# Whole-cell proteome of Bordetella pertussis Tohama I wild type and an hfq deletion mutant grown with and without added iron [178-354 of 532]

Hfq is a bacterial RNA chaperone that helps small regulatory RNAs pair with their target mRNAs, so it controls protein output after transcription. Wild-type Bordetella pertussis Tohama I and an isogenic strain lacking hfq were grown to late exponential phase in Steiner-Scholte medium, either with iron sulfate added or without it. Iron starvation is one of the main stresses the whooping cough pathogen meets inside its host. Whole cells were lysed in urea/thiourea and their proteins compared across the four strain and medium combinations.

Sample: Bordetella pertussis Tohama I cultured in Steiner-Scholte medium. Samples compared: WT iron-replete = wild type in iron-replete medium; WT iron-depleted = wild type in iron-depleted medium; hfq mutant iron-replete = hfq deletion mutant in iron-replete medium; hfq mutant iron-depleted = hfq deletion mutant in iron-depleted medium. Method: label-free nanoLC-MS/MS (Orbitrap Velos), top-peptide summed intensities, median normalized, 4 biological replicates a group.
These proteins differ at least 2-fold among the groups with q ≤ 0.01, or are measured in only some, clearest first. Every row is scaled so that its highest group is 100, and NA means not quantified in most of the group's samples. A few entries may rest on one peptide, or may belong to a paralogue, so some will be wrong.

gene	protein name	WT iron-replete	WT iron-depleted	hfq mutant iron-replete	hfq mutant iron-depleted
BP0813	Probable short-chain dehydrogenase	21	28	42	100
BP0641	Exported protein	25	NA	26	100
BP3084	CobW C-terminal domain-containing protein	100	52	31	72
BP3528	Cys/Met metabolism PLP-dependent enzyme	100	49	98	31
BP2068	Exported protein	64	27	100	52
murC	UDP-N-acetylmuramate--L-alanine ligase	100	23	98	71
BP2936	Exported protein	8	12	100	73
BP1535	Thiamine-pyrophosphate-requiring enzyme	100	33	57	34
sdhA	Succinate dehydrogenase flavoprotein subunit	100	33	85	59
tmk	Thymidylate kinase	44	100	32	50
BP1004	Phosphate acetyl/butaryl transferase	26	86	35	100
fabZ	3-hydroxyacyl-[acyl-carrier-protein] dehydratase FabZ	92	30	73	100
plsX	Phosphate acyltransferase	100	82	57	19
BP0596	TRAP transporter small permease protein	32	18	86	100
spoT	Guanosine-3',5'-bis(Diphosphate) 3'-pyrophosphohydrolase	27	35	100	39
BP2317	Ribonuclease G	NA	28	26	100
BP1211	Exported protein	NA	100	NA	8
BP0454	Exported protein	18	31	76	100
BP2072	Lipoprotein	39	100	37	57
BP2062	Malonyl-CoA decarboxylase	NA	100	NA	13
BP3693	LysR family regulatoy protein	NA	100	NA	18
BP2804	Iron-sulfur protein	86	100	17	97
BP0121	Probable extracellular solute-binding protein	51	45	100	20
nuoD	NADH-quinone oxidoreductase subunit D	75	42	100	36
mmsB	3-hydroxyisobutyrate dehydrogenase	77	21	78	100
BP2338	Phosphate-specific transport system accessory protein PhoU homolog	37	100	33	42
BP0250	Exported protein	40	29	100	51
BP2057	Quaternary amine transport ATP-binding protein	35	12	NA	100
metXS	Homoserine O-succinyltransferase	97	31	100	18
ascD	CDP-6-deoxy-L-threo-D-glycero-4-hexulose-3-dehy drase reductase	100	34	64	32
panC	Pantothenate synthetase	100	26	57	54
BP0793	Lipoprotein	NA	100	NA	27
ahpD	Alkyl hydroperoxide reductase AhpD	48	100	32	96
lysS	Lysine--tRNA ligase	40	100	22	20
rplM	Large ribosomal subunit protein uL13	71	38	100	28
BP1806	MGS-like domain-containing protein	100	91	29	85
obg	GTPase Obg	30	80	58	100
queA	S-adenosylmethionine:tRNA ribosyltransferase-isomerase	40	96	25	100
nuoC	NADH-quinone oxidoreductase subunit C	85	41	100	31
moaC	Cyclic pyranopterin monophosphate synthase	100	54	30	71
mraZ	Transcriptional regulator MraZ	91	29	100	51
fhaB	Filamentous hemagglutinin	100	31	78	42
dsbA	Thiol:disulfide interchange protein DsbA	23	100	54	37
BP0558	Amino acid-binding periplasmic protein	77	100	92	29
msrP	Protein-methionine-sulfoxide reductase catalytic subunit MsrP	14	28	14	100
folE2	GTP cyclohydrolase FolE2	64	100	28	99
glnH	Glutamine-binding periplasmic protein	24	25	100	49
BP0777	Probable Zinc-binding dehydrogenase	36	77	39	100
BP0561	Exported protein	60	30	100	60
htpX	Protease HtpX homolog	18	12	100	14
BP1729	Pyridine nucleotide-disulfide oxidoreductase	100	NA	NA	13
ppiD	Periplasmic chaperone PpiD	100	47	70	36
der	GTPase Der	37	100	37	54
rsmA	Ribosomal RNA small subunit methyltransferase A	19	100	NA	54
nspC	Carboxynorspermidine/carboxyspermidine decarboxylase	100	58	84	22
hscA	Chaperone protein HscA homolog	33	41	27	100
upp	Uracil phosphoribosyltransferase	100	40	53	33
atpH	ATP synthase subunit delta	100	77	82	30
coq7	3-demethoxyubiquinol 3-hydroxylase	23	71	NA	100
mrdA	Peptidoglycan D,D-transpeptidase MrdA	NA	13	NA	100
uppS	Isoprenyl transferase	26	100	NA	49
dfp	Coenzyme A biosynthesis bifunctional protein CoaBC	76	24	100	28
corC	Magnesium and cobalt efflux protein CorC	84	100	85	38
purL	Phosphoribosylformylglycinamidine synthase	24	100	51	88
nadE	Glutamine-dependent NAD(+) synthetase	49	31	100	45
BP2213	GatB/YqeY domain-containing protein	99	100	77	39
grxC	Glutaredoxin	76	NA	100	29
cyoB	Ubiquinol oxidase polypeptide I	22	20	24	100
smc	Chromosome partition protein Smc	42	37	42	100
BP1359	Mandelate racemase	58	17	100	75
relA	GTP pyrophosphokinase	100	40	17	32
dcd	dCTP deaminase	55	100	40	88
BP3489	CinA C-terminal domain-containing protein	NA	35	47	100
odhB	Dihydrolipoyllysine-residue succinyltransferase component of 2-oxoglutarate dehydrogenase complex	91	100	40	82
glnQ	Glutamine transport ATP-binding protein	48	26	80	100
BP1163	Probable short-chain dehydrogenase	36	100	94	79
metK	S-adenosylmethionine synthase	100	90	96	31
BP3524	Acetyltransferase	33	45	93	100
queC	7-cyano-7-deazaguanine synthase	100	56	84	28
BP2219	Cell surface protein	NA	17	100	95
BP3828	Amino acid ABC transporter ATP-binding protein	100	36	99	44
ptxC	Pertussis toxin subunit 3	20	29	56	100
rplC	Large ribosomal subunit protein uL3	29	68	100	63
srpH	serine O-acetyltransferase	76	45	100	28
rplY	Large ribosomal subunit protein bL25	37	84	65	100
ugpQ	Glycerophosphoryl diester phosphodiesterase	55	100	37	85
BP0240	Histidinol-phosphatase	NA	27	NA	100
BP0721	Probable aminotransferase	50	21	59	100
mobA	Molybdenum cofactor guanylyltransferase	26	NA	82	100
gcdH	glutaryl-CoA dehydrogenase (ETF)	100	28	90	57
BP1613	Probable LysR-family transcriptional regulator	100	44	98	35
BP2571	Transcriptional regulatory protein	100	90	38	62
bvgR	Regulatory protein BvgR	37	49	43	100
groES	Co-chaperonin GroES	100	77	59	29
fur	Ferric uptake regulation protein	47	32	100	83
parB	Probable chromosome partitioning protein ParB	100	70	51	37
BP0499	Tir chaperone protein (CesT)	43	100	22	64
ptlF	Type IV secretion system protein PtlF	20	49	76	100
murD	UDP-N-acetylmuramoylalanine--D-glutamate ligase	52	38	100	93
gltA	Citrate synthase	100	43	79	46
BP1738	UPF0337 protein BP1738	35	18	22	100
nagZ	Beta-hexosaminidase	25	45	100	60
BP0627	Probable enoyl-CoA hydratase/isomerase	100	25	45	80
BP3710	TetR-family transcriptional regulator	25	60	54	100
BP1292	Exported protein	NA	16	NA	100
BP1445	Probable acyl-CoA dehydrogenase	62	23	100	65
nrdA	Ribonucleoside-diphosphate reductase	34	93	73	100
livJ	Leu/ile/val-binding protein	35	53	100	79
BP3827	Exported protein	35	41	61	100
lon	Lon protease	100	97	46	41
BP0220	Probable transcriptional regulator	24	76	52	100
rsfS	Ribosomal silencing factor RsfS	49	NA	40	100
ptxD	Pertussis toxin subunit 4	26	43	54	100
ptlC	Type IV secretion system protein PtlC	NA	14	36	100
tex	Protein tex	100	44	25	62
dadX	Alanine racemase	100	24	22	NA
dnaN	Beta sliding clamp	47	80	44	100
BP0184	Exported protein	NA	72	25	100
dut	Deoxyuridine 5'-triphosphate nucleotidohydrolase	100	35	68	59
BP1297	Lipoate-protein ligase A	44	94	35	100
BP0824	Azurin	84	53	100	24
BP3732	Exported protein	NA	100	NA	24
BP1315	Universal stress family protein	100	38	70	29
murE	Multifunctional fusion protein	44	48	68	100
BP0624	Substrate-CoA ligase	44	25	100	94
BP3253	Conserved exported protein	24	32	NA	100
valS	Valine--tRNA ligase	100	96	77	45
BP0806	methylaspartate ammonia-lyase	17	NA	100	54
ribH	6,7-dimethyl-8-ribityllumazine synthase	53	100	74	25
BP2549	Sugar transport protein	19	41	34	100
bplD	UDP-N-acetylglucosamine 2-epimerase	75	32	100	35
rbfA	Ribosome-binding factor A	92	100	96	37
BP3543	D-isomer specific 2-hydroxyacid dehydrogenase	40	42	70	100
BP1581	Oxidoreductase	31	46	100	79
dnt	Dermonecrotic toxin	24	72	46	100
rlmB	23S rRNA (guanosine-2'-O-)-methyltransferase RlmB	100	40	40	45
prs	Ribose-phosphate pyrophosphokinase	100	68	36	36
BP0122	Sugar ABC transporter, ATP-binding protein	25	NA	100	NA
BP2394	Glutathione transport system permease protein GsiD	29	17	100	21
sdaA	L-serine dehydratase	100	21	NA	35
BP2271	Regulatory lipoprotein	NA	NA	100	33
BP1512	CENP-V/GFA domain-containing protein	NA	100	32	57
tatB	Sec-independent protein translocase protein TatB	61	100	82	43
nadK	NAD kinase	53	36	62	100
BP3744	Cytochrome c oxidase subunit 2	88	57	100	44
BP1220	Phytoene synthase	52	31	31	100
apaH	Bis(5'-nucleosyl)-tetraphosphatase, symmetrical	100	61	42	81
ppsA	Phosphoenolpyruvate synthase	43	82	60	100
fabH	Beta-ketoacyl-[acyl-carrier-protein] synthase III	76	81	100	46
mutL	DNA mismatch repair protein MutL	NA	59	29	100
gcvT	Aminomethyltransferase	NA	100	NA	25
BP0937	Phage-related protein	NA	NA	100	31
BP2788	PIN domain-containing protein	47	41	100	76
hupB	DNA-binding protein Hu-beta	68	40	100	64
gyrB	DNA gyrase subunit B	67	71	100	46
BP0906	Peptidase	100	89	43	67
cpoB	Cell division coordinator CpoB	66	100	47	32
rne	Ribonuclease E	100	74	48	45
BP2336	Probable Fe(2+)-trafficking protein	100	53	94	37
BP2589	DNA-binding protein	100	36	18	42
BP0992	histidine kinase	24	21	NA	100
uvrD	DNA 3'-5' helicase	100	52	100	36
BP1243	SMC-Scp complex subunit ScpB	36	100	51	66
dnaK	Chaperone protein DnaK	100	78	56	45
BP0465	Probable aldehyde dehydrogenase	46	62	42	100
BP2280	Sulfurtransferase	65	72	37	100
BP2471	Replication-associated recombination protein A	100	98	49	44
thiD	hydroxymethylpyrimidine kinase	100	45	29	98
hslO	33 kDa chaperonin	98	100	92	46
BP1722	Predicted 3'-5' exonuclease PolB-like domain-containing protein	60	72	41	100
BP1550	Nucleoid-associated protein BP1550	70	100	37	NA
BP2789	4-hydroxythreonine-4-phosphate dehydrogenase	NA	100	29	39
lolA	Outer-membrane lipoprotein carrier protein	NA	100	44	NA
BP3809	8-oxo-dGTP diphosphatase	100	53	39	46
BP2411	Heme-binding protein	96	43	98	100
BP3699	GntR family transcriptional regulator	24	75	37	100
BP2506	DNA repair protein RecN	30	79	96	100